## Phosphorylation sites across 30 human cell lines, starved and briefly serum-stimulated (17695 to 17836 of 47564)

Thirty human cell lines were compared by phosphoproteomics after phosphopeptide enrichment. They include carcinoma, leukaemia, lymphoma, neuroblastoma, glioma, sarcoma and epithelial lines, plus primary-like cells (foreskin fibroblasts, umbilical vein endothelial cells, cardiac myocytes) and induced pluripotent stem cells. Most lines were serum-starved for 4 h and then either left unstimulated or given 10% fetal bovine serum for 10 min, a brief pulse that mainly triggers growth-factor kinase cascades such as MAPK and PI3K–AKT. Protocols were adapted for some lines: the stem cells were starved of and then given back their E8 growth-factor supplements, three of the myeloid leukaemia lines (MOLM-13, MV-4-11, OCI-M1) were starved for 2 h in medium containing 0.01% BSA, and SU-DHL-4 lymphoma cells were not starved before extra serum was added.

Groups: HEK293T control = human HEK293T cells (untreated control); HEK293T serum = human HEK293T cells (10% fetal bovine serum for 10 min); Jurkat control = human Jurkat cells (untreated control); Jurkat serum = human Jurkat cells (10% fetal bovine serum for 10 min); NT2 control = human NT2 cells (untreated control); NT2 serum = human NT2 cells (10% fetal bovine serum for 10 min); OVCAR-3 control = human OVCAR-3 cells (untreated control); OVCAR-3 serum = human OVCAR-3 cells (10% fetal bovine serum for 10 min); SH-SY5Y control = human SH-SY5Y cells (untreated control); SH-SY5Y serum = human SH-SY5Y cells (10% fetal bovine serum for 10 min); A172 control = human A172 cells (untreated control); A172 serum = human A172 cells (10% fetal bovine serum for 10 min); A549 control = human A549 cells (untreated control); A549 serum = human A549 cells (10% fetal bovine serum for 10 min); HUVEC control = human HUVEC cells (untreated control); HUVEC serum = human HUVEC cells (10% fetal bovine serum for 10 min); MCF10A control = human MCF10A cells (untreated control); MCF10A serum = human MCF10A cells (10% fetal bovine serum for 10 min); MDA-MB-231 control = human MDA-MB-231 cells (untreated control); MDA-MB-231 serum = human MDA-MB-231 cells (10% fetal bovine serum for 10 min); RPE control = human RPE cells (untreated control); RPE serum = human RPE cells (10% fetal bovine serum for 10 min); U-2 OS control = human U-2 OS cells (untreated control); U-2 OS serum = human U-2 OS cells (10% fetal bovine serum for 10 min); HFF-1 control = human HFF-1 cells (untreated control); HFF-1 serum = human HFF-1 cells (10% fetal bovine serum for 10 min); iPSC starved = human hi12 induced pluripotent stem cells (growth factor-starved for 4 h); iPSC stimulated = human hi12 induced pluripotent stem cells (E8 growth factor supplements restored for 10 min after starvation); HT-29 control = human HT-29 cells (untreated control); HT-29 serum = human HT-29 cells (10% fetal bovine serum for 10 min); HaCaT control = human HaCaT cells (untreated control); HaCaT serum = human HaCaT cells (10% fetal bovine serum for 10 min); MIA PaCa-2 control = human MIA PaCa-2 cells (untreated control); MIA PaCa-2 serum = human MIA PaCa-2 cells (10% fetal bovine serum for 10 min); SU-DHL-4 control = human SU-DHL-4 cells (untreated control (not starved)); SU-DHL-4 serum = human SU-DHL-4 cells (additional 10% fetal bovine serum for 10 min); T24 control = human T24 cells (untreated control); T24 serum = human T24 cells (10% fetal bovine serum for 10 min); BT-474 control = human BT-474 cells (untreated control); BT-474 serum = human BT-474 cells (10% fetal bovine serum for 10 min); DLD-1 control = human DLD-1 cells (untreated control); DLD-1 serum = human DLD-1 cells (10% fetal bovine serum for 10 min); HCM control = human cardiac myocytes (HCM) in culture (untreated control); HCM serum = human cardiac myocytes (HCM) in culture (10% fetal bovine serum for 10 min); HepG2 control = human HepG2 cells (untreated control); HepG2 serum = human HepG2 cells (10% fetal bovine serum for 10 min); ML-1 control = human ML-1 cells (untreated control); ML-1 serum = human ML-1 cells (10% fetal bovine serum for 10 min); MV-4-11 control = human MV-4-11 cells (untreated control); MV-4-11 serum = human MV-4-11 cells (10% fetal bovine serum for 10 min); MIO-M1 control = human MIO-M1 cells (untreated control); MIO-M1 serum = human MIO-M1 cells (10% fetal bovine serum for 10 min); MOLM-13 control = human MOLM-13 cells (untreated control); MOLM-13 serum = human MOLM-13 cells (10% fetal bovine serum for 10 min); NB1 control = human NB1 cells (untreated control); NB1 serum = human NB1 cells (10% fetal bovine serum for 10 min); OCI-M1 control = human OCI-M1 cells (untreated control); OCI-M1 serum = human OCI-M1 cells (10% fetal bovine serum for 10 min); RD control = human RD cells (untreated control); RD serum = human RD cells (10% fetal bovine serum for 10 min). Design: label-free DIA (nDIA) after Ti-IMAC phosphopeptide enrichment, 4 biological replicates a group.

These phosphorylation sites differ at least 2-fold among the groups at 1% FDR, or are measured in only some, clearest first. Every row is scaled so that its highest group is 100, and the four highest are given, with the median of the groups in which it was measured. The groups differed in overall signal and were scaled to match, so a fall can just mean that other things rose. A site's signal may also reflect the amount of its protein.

| Gene | Site | Accession | Levels |
| --- | --- | --- | --- |
| BRD1 | S25 | O95696 | Jurkat control (100), Jurkat serum (89), SH-SY5Y control (85), SH-SY5Y serum (78), median of 58 (30) |
| BAHCC1 | S1144 | Q9P281 | MV-4-11 control (100), MV-4-11 serum (86), SH-SY5Y serum (15), NB1 control (15), median of 12 (11) |
| CLINT1 | S210 | Q14677 | MCF10A serum (100), MCF10A control (73), BT-474 serum (70), HaCaT serum (61), median of 22 (30) |
| EIF4A1 | Y197 | P60842 | MOLM-13 serum (100), MOLM-13 control (86), OCI-M1 control (28), OCI-M1 serum (23), median of 16 (7) |
| RBBP8 | S568 | Q99708 | SU-DHL-4 control (100), SU-DHL-4 serum (85), OCI-M1 control (55), RD control (50), median of 34 (12) |
| PLEKHA4 | S723 | Q9H4M7 | HCM serum (100), HCM control (38), HFF-1 serum (36), ML-1 serum (24), median of 22 (6) |
| CNPY2 | S115 | Q9Y2B0 | HCM serum (100), HCM control (82), HFF-1 control (73), HFF-1 serum (66), median of 16 (24) |
| TGM2 | S216 | P21980 | RPE control (100), HUVEC control (89), T24 control (72), T24 serum (64), median of 24 (24) |
| BRWD1 | S696 | Q9NSI6 | MIA PaCa-2 serum (100), A172 serum (73), SU-DHL-4 control (62), MIO-M1 serum (58), median of 60 (21) |
| CTAGE1 | S491 | Q96RT6 | NB1 serum (100), HaCaT serum (67), HepG2 serum (44), A549 serum (43), median of 26 (24) |
| MKI67 | S2538 | P46013 | DLD-1 serum (100), DLD-1 control (81), T24 serum (35), NB1 control (32), median of 30 (13) |
| PLPP6 | S7 | Q8IY26 | HepG2 control (100), OCI-M1 control (73), OCI-M1 serum (70), HepG2 serum (62), median of 32 (4) |
| MDC1 | T378 | Q14676 | MOLM-13 serum (100), U-2 OS control (96), iPSC stimulated (95), MOLM-13 control (94), median of 20 (64) |
| EIF4G2 | S395 | P78344 | A549 control (100), OVCAR-3 control (83), HFF-1 control (75), A549 serum (69), median of 60 (33) |
| SUFU | S346 | Q9UMX1 | HFF-1 serum (100), HCM serum (87), MIO-M1 serum (82), HFF-1 control (81), median of 60 (28) |
| TBC1D23 | S507 | Q9NUY8 | HUVEC serum (100), HUVEC control (85), MIO-M1 serum (64), NT2 serum (48), median of 34 (19) |
| SHB | S310 | Q15464 | RPE serum (100), U-2 OS serum (100), MDA-MB-231 serum (79), A549 serum (62), median of 22 (19) |
| CLIP1 | S195 | P30622 | HFF-1 control (100), HFF-1 serum (91), A172 control (83), MIO-M1 control (79), median of 60 (34) |
| RPL10 | T125 | P27635 | MOLM-13 control (100), MOLM-13 serum (86), SU-DHL-4 control (32), OCI-M1 control (25), median of 14 (11) |
| HSH2D | S194 | Q96JZ2 | MOLM-13 control (100), MOLM-13 serum (76), SU-DHL-4 control (10), SU-DHL-4 serum (8), median of 12 (4) |
| STK39 | S370 and/or S371 | Q9UEW8 | HaCaT serum (100), HaCaT control (38), HT-29 serum (15), NT2 serum (12), median of 26 (2) |
| U2AF2 | S294 | P26368 | SU-DHL-4 control (100), BT-474 control (88), HepG2 serum (73), SU-DHL-4 serum (57), median of 52 (20) |
| SHROOM4 | S729 | Q9ULL8 | HUVEC serum (100), HUVEC control (93), MIO-M1 serum (28), MIO-M1 control (25), median of 8 (3) |
| FAM117B | S391 | Q6P1L5 | Jurkat control (100), Jurkat serum (67), HT-29 serum (65), T24 serum (50), median of 38 (12) |
| MAP3K3 | T294 | Q99759 | HUVEC serum (100), HUVEC control (96), MIO-M1 control (58), HFF-1 control (55), median of 48 (18) |
| KDM2A | T844 | Q9Y2K7 | HaCaT control (100), HaCaT serum (95), SU-DHL-4 serum (81), SU-DHL-4 control (76), median of 32 (13) |
| SHROOM3 | S970 | Q8TF72 | DLD-1 serum (100), BT-474 serum (92), BT-474 control (88), DLD-1 control (81), median of 48 (27) |
| RET | S696 | P07949 | SH-SY5Y control (100), SH-SY5Y serum (74), NB1 serum (50), NB1 control (43), median of 14 (2) |
| GAB1 | S454 | Q13480 | RPE control (100), RPE serum (95), iPSC starved (93), iPSC stimulated (89), median of 54 (30) |
| TP53BP2 | S569 | Q13625 | A172 control (100), A172 serum (86), HEK293T control (71), MDA-MB-231 control (62), median of 58 (33) |
| ZC3HC1 | S24 | Q86WB0 | NT2 control (100), NT2 serum (87), HEK293T control (80), SH-SY5Y control (75), median of 60 (37) |
| NSD1 | S224 | Q96L73 | HUVEC serum (100), iPSC starved (98), HUVEC control (97), MIA PaCa-2 serum (92), median of 56 (31) |
| F2R | S412 | P25116 | HCM control (100), HCM serum (84), MIO-M1 serum (30), MIO-M1 control (23), median of 14 (10) |
| MELK | S356 | Q14680 | MDA-MB-231 control (100), MDA-MB-231 serum (82), DLD-1 control (78), A172 control (64), median of 60 (30) |
| STAT1 | S708 | P42224 | HCM serum (100), HCM control (67), ML-1 serum (49), ML-1 control (24), median of 12 (3) |
| BPTF | S601 | Q12830 | Jurkat control (100), SU-DHL-4 serum (93), NT2 serum (61), NT2 control (60), median of 22 (18) |
| NES | S945 | P48681 | RD serum (100), RD control (66), U-2 OS serum (62), A172 serum (45), median of 24 (10) |
| TLN1 | S2351 | Q9Y490 | HUVEC control (100), HUVEC serum (95), HFF-1 control (95), HFF-1 serum (58), median of 24 (10) |
| ACTB | Y218 | P60709 | MV-4-11 serum (100), MOLM-13 control (95), MV-4-11 control (85), RPE serum (70), median of 26 (11) |
| NOTCH2 | S1836 | Q04721 | HCM control (100), HCM serum (51), HFF-1 control (44), MIO-M1 control (28), median of 36 (8) |
| MLLT10 | S346 | P55197 | NB1 control (100), SH-SY5Y control (97), NB1 serum (90), SH-SY5Y serum (88), median of 52 (23) |
| TBX2 | S379 | Q13207 | SH-SY5Y control (100), SH-SY5Y serum (93), HCM control (54), HCM serum (47), median of 20 (6) |
| ARFGAP1 | S343 | Q8N6T3 | T24 serum (100), Jurkat serum (93), Jurkat control (82), U-2 OS serum (64), median of 60 (30) |
| AFF1 | S212 | P51825 | MV-4-11 serum (100), MV-4-11 control (99), HT-29 control (78), HT-29 serum (70), median of 60 (30) |
| GIGYF1 | S443 | O75420 | iPSC stimulated (100), MV-4-11 serum (58), iPSC starved (58), OCI-M1 serum (34), median of 18 (16) |
| GNL1 | S51 | P36915 | U-2 OS serum (100), Jurkat serum (78), Jurkat control (74), OVCAR-3 serum (61), median of 60 (23) |
| NEK6 | S206 | Q9HC98 | MOLM-13 control (100), MV-4-11 serum (98), MOLM-13 serum (88), MV-4-11 control (85), median of 18 (6) |
| PEA15 | S116 | Q15121 | HFF-1 serum (100), HFF-1 control (56), A172 serum (54), RPE serum (50), median of 60 (12) |
| ZSWIM8 | S1092 | A7E2V4 | RPE control (100), ML-1 serum (97), RPE serum (89), HCM serum (88), median of 56 (25) |
| COLGALT1 | S616 | Q8NBJ5 | MV-4-11 control (100), MV-4-11 serum (93), MOLM-13 serum (27), MCF10A serum (24), median of 22 (14) |
| ZRANB2 | S9 | O95218 | Jurkat serum (100), HEK293T serum (82), RD serum (78), OCI-M1 control (78), median of 32 (30) |
| TLE4 | S206 | Q04727 | A172 control (100), SH-SY5Y control (95), RD control (87), RD serum (84), median of 40 (23) |
| IWS1 | S287 | Q96ST2 | MIA PaCa-2 control (100), T24 serum (98), Jurkat control (88), SU-DHL-4 serum (75), median of 42 (12) |
| SGMS1 | S8 | Q86VZ5 | OCI-M1 serum (100), OCI-M1 control (94), MDA-MB-231 control (61), MDA-MB-231 serum (54), median of 22 (10) |
| SFT2D2 | S20 | O95562 | HaCaT serum (100), MCF10A serum (68), A172 serum (47), A172 control (39), median of 38 (19) |
| GAPDH | T154 | P04406 | ML-1 control (100), ML-1 serum (80), NT2 control (56), HCM serum (36), median of 20 (22) |
| GBF1 | S1368 | Q92538 | MIO-M1 control (100), RD control (98), DLD-1 serum (95), HaCaT control (82), median of 34 (28) |
| NHSL2 | S801 | Q5HYW2 | ML-1 serum (100), HCM serum (77), HCM control (57), ML-1 control (43), median of 22 (6) |
| DOT1L | S1104 | Q8TEK3 | HepG2 serum (100), HepG2 control (100), NB1 serum (85), MOLM-13 control (84), median of 60 (41) |
| IRS4 | S751 | O14654 | HEK293T control (100), HEK293T serum (84), iPSC stimulated (<1), iPSC starved (<1), median of 6 (<1) |
| STMN1 | S25 | P16949 | RPE serum (100), T24 serum (88), MIA PaCa-2 serum (65), U-2 OS serum (59), median of 60 (17) |
| VIRMA | S1651 | Q69YN4 | NT2 serum (100), NT2 control (99), MOLM-13 control (80), MV-4-11 control (73), median of 58 (31) |
| GORASP1 | S220 | Q9BQQ3 | BT-474 serum (100), HepG2 serum (63), HepG2 control (45), HaCaT control (40), median of 26 (10) |
| URGCP | S3 | Q8TCY9 | A172 control (100), A172 serum (78), MIO-M1 control (66), Jurkat serum (57), median of 60 (18) |
| PCDH9 | T954 | Q9HC56 | HCM serum (100), HCM control (96), A549 control (91), A549 serum (81), median of 28 (8) |
| SETD1B | S211 | Q9UPS6 | BT-474 serum (100), MV-4-11 control (89), BT-474 control (74), MCF10A control (72), median of 60 (21) |
| IRS2 | S915 | Q9Y4H2 | A549 control (100), HFF-1 control (95), A549 serum (93), RPE control (87), median of 52 (38) |
| PARN | S557 | O95453 | MCF10A serum (100), MV-4-11 control (71), MIO-M1 serum (61), ML-1 serum (61), median of 60 (22) |
| ZKSCAN1 | S13 | P17029 | SH-SY5Y control (100), HT-29 serum (98), HT-29 control (94), MIA PaCa-2 serum (50), median of 58 (12) |
| SCFD1 | S316 | Q8WVM8 | A172 control (100), HepG2 control (85), HepG2 serum (65), ML-1 control (63), median of 58 (23) |
| PPIP5K2 | S1006 | O43314 | NB1 control (100), NB1 serum (80), HFF-1 control (70), HepG2 control (54), median of 58 (17) |
| PASK | S1273 | Q96RG2 | iPSC starved (100), iPSC stimulated (88), NT2 control (38), NT2 serum (34), median of 24 (8) |
| ZC3H14 | S327 | Q6PJT7 | DLD-1 serum (100), BT-474 serum (96), BT-474 control (69), HepG2 serum (63), median of 60 (20) |
| KSR1 | S888 | Q8IVT5 | OCI-M1 control (100), OCI-M1 serum (92), MOLM-13 control (71), MOLM-13 serum (65), median of 30 (14) |
| PTPN18 | S419 | Q99952 | MV-4-11 serum (100), MV-4-11 control (96), SU-DHL-4 serum (72), SU-DHL-4 control (60), median of 26 (14) |
| CEP170 | T920 | Q5SW79 | MIA PaCa-2 serum (100), MIA PaCa-2 control (96), NB1 serum (93), NB1 control (74), median of 40 (16) |
| CRTC2 | S70 | Q53ET0 | HaCaT control (100), HFF-1 control (91), A172 serum (83), HEK293T control (82), median of 60 (37) |
| LZTS2 | S224 | Q9BRK4 | HFF-1 control (100), RD control (94), RD serum (92), MIO-M1 serum (86), median of 44 (50) |
| FADD | S194 | Q13158 | OCI-M1 serum (100), OCI-M1 control (86), NT2 serum (84), NT2 control (70), median of 60 (18) |
| GSE1 | S909 | Q14687 | SH-SY5Y control (100), SH-SY5Y serum (81), OCI-M1 control (68), OCI-M1 serum (66), median of 58 (22) |
| CANX | S583 | P27824 | MCF10A control (100), HFF-1 control (92), HUVEC control (82), MCF10A serum (82), median of 60 (41) |
| TNKS1BP1 | S712 | Q9C0C2 | BT-474 control (100), HaCaT control (96), BT-474 serum (94), HaCaT serum (80), median of 60 (33) |
| NCOR1 | T1661 | O75376 | SU-DHL-4 control (100), SU-DHL-4 serum (53), MOLM-13 serum (41), NB1 control (34), median of 42 (10) |
| WAC | T457 | Q9BTA9 | SH-SY5Y control (100), NT2 control (91), HT-29 control (89), SH-SY5Y serum (89), median of 60 (38) |
| HNRNPA2B1 | S259 | P22626 | HEK293T control (100), HEK293T serum (99), Jurkat control (65), Jurkat serum (60), median of 60 (22) |
| CCNE1 | S103 | P24864 | U-2 OS control (100), OVCAR-3 control (90), U-2 OS serum (87), MV-4-11 serum (75), median of 60 (21) |
| NPIPB13 | S1071 | A6NJU9 | SU-DHL-4 control (100), SU-DHL-4 serum (94), Jurkat control (61), Jurkat serum (9), median of 6 (9) |
| IRS2 | S932 | Q9Y4H2 | ML-1 control (100), ML-1 serum (94), RPE serum (72), MOLM-13 serum (63), median of 40 (25) |
| ZMYM2 | S838 | Q9UBW7 | iPSC starved (100), iPSC stimulated (92), NB1 control (85), SH-SY5Y serum (79), median of 60 (28) |
| EIF4ENIF1 | S513 | Q9NRA8 | BT-474 serum (100), NB1 serum (91), NB1 control (62), HCM serum (59), median of 60 (20) |
| SH3RF3 | S381 | Q8TEJ3 | HFF-1 control (100), HFF-1 serum (91), HCM serum (85), HUVEC serum (74), median of 38 (21) |
| RNF214 | S511 | Q8ND24 | HFF-1 control (100), RPE control (61), NB1 control (58), T24 control (53), median of 60 (25) |
| SCG2 | S268 | P13521 | NB1 control (100), NB1 serum (80), MIA PaCa-2 serum (55), MIA PaCa-2 control (55), median of 10 (10) |
| NOP10 | S36 | Q9NPE3 | OCI-M1 control (100), OCI-M1 serum (88), Jurkat control (69), Jurkat serum (65), median of 54 (14) |
| FUBP3 | S296 | Q96I24 | HepG2 serum (100), HepG2 control (86), MIA PaCa-2 serum (79), DLD-1 serum (78), median of 58 (36) |
| TEX2 | S204 | Q8IWB9 | RD control (100), RD serum (94), NB1 control (72), A172 control (63), median of 48 (19) |
| KRT18 | S305 | P05783 | DLD-1 control (100), DLD-1 serum (96), RPE control (73), HUVEC control (70), median of 36 (45) |
| SHROOM3 | S1138 | Q8TF72 | DLD-1 control (100), DLD-1 serum (99), BT-474 control (73), BT-474 serum (69), median of 26 (15) |
| RIOK2 | S412 | Q9BVS4 | HEK293T serum (100), A172 serum (90), SH-SY5Y serum (88), HEK293T control (83), median of 48 (21) |
| FAM120A | S1044 | Q9NZB2 | DLD-1 serum (100), HUVEC serum (96), DLD-1 control (79), MCF10A control (73), median of 40 (40) |
| ARL3 | T46 | P36405 | HUVEC control (100), MIO-M1 control (82), T24 control (69), A172 serum (68), median of 22 (27) |
| MAP2 | T1631 | P11137 | SH-SY5Y serum (100), RD serum (46), SH-SY5Y control (38), NB1 serum (31), median of 16 (7) |
| MED18 | S66 | Q9BUE0 | OCI-M1 control (100), Jurkat control (97), T24 control (91), OCI-M1 serum (87), median of 60 (25) |
| RERE | S600 | Q9P2R6 | NT2 control (100), HT-29 serum (94), SU-DHL-4 control (89), HT-29 control (88), median of 58 (22) |
| MEF2A | S255 | Q02078 | RPE control (100), HUVEC control (62), HUVEC serum (47), RPE serum (43), median of 60 (13) |
| NHSL2 | S600 | Q5HYW2 | ML-1 serum (100), ML-1 control (93), HCM serum (51), HUVEC control (48), median of 18 (7) |
| AKAP6 | S1655 | Q13023 | OVCAR-3 control (100), OVCAR-3 serum (98), RD control (79), RD serum (76), median of 14 (17) |
| RIF1 | S1663 | Q5UIP0 | iPSC stimulated (100), NT2 serum (86), HEK293T serum (58), DLD-1 control (53), median of 26 (38) |
| PCLAF | S8 | Q15004 | T24 control (100), T24 serum (92), HaCaT serum (54), HT-29 serum (41), median of 38 (6) |
| MICAL2 | T657 | O94851 | MIO-M1 control (100), MIO-M1 serum (44), T24 control (23), HCM control (21), median of 20 (12) |
| KMT2B | S351 | Q9UMN6 | MV-4-11 serum (100), MV-4-11 control (98), SU-DHL-4 control (98), MOLM-13 control (88), median of 60 (37) |
| NDE1 | T228 | Q9NXR1 | HUVEC control (100), MIO-M1 control (91), T24 control (87), HUVEC serum (74), median of 46 (28) |
| ZNF444 | S232 | Q8N0Y2 | HEK293T control (100), NT2 control (96), HEK293T serum (90), OCI-M1 serum (82), median of 56 (23) |
| KAT8 | S37 | Q9H7Z6 | HepG2 control (100), SU-DHL-4 serum (87), HepG2 serum (86), SH-SY5Y control (83), median of 60 (41) |
| TBC1D10B | S22 | Q4KMP7 | T24 control (100), HFF-1 control (93), HUVEC control (81), A172 control (78), median of 60 (34) |
| BCLAF1 | S525 | Q9NYF8 | SH-SY5Y control (100), HEK293T control (98), SH-SY5Y serum (80), OVCAR-3 control (74), median of 46 (16) |
| MICALL1 | S471 | Q8N3F8 | HaCaT control (100), MCF10A control (83), HUVEC serum (79), HUVEC control (70), median of 60 (24) |
| GYS1 | S412 | P13807 | HCM control (100), HCM serum (92), HFF-1 control (65), HFF-1 serum (58), median of 60 (24) |
| NUP98 | S673 | P52948 | U-2 OS serum (100), T24 serum (90), NT2 serum (85), MIA PaCa-2 control (78), median of 58 (45) |
| TMCO1 | S111 | Q9UM00 | T24 serum (100), T24 control (81), SU-DHL-4 serum (48), SU-DHL-4 control (46), median of 16 (23) |
| LAS1L | S441 | Q9Y4W2 | MOLM-13 serum (100), MOLM-13 control (94), MDA-MB-231 serum (51), OCI-M1 serum (47), median of 28 (16) |
| ZNF646 | S612 | O15015 | NT2 control (100), SH-SY5Y control (66), SU-DHL-4 control (64), NT2 serum (61), median of 52 (15) |
| SRPK1 | S311 | Q96SB4 | Jurkat control (100), MIA PaCa-2 serum (78), MIA PaCa-2 control (70), SU-DHL-4 control (62), median of 60 (27) |
| SBNO1 | S162 | A3KN83 | Jurkat control (100), Jurkat serum (73), MOLM-13 control (3), MV-4-11 serum (3), median of 12 (1) |
| CREBBP | S2425 | Q92793 | HCM control (100), U-2 OS serum (45), HCM serum (38), DLD-1 control (36), median of 32 (11) |
| CRYBG1 | T754 | Q9Y4K1 | DLD-1 control (100), DLD-1 serum (83), HaCaT serum (81), MOLM-13 control (80), median of 24 (21) |
| GSE1 | S572 | Q14687 | BT-474 serum (100), ML-1 serum (97), DLD-1 serum (94), OCI-M1 serum (94), median of 26 (20) |
| LPIN2 | S106 | Q92539 | HepG2 serum (100), HepG2 control (97), BT-474 serum (63), HCM serum (59), median of 58 (28) |
| C6orf132 | T888 | Q5T0Z8 | OVCAR-3 serum (100), OVCAR-3 control (97), HaCaT serum (80), HaCaT control (80), median of 12 (72) |
| ILF3 | S812 | Q12906 | OCI-M1 serum (100), OCI-M1 control (99), MIA PaCa-2 serum (93), HT-29 serum (91), median of 58 (54) |
| MTPN | T31 | P58546 | SU-DHL-4 control (100), SU-DHL-4 serum (98), HT-29 serum (51), HT-29 control (49), median of 28 (7) |
| PLK2 | T416 | Q9NYY3 | RPE control (100), RPE serum (67), HUVEC control (39), HT-29 control (26), median of 32 (8) |
| ZFC3H1 | S352 | O60293 | MCF10A serum (100), MIA PaCa-2 serum (99), HT-29 serum (70), A172 serum (70), median of 60 (27) |
| NCOR2 | S1775 | Q9Y618 | BT-474 serum (100), ML-1 serum (72), HT-29 serum (68), HT-29 control (62), median of 56 (21) |
| CRYBG1 | T1941 | Q9Y4K1 | iPSC starved (100), iPSC stimulated (100), SU-DHL-4 control (61), SU-DHL-4 serum (40), median of 10 (33) |
| XRCC5 | S255 | P13010 | DLD-1 serum (100), DLD-1 control (99), HEK293T control (71), HEK293T serum (71), median of 60 (31) |
| LSR | S332 | Q86X29 | HT-29 serum (100), HT-29 control (67), iPSC stimulated (52), MCF10A serum (48), median of 26 (23) |
| AKT1S1 | S183 | Q96B36 | MIA PaCa-2 serum (100), HFF-1 serum (95), A172 serum (89), HCM control (87), median of 60 (41) |
| SLC4A2 | S173 | P04920 | A549 serum (100), A549 control (75), MIA PaCa-2 serum (67), BT-474 serum (53), median of 60 (18) |
| ARHGAP27 | S156 | Q6ZUM4 | HT-29 serum (100), DLD-1 control (97), BT-474 control (87), HT-29 control (72), median of 18 (13) |
| RPS28 | S4 | P62857 | HFF-1 control (100), RPE serum (85), RPE control (73), HFF-1 serum (67), median of 26 (23) |
| DDX20 | S714 | Q9UHI6 | HEK293T control (100), SH-SY5Y control (93), HEK293T serum (91), SH-SY5Y serum (88), median of 60 (42) |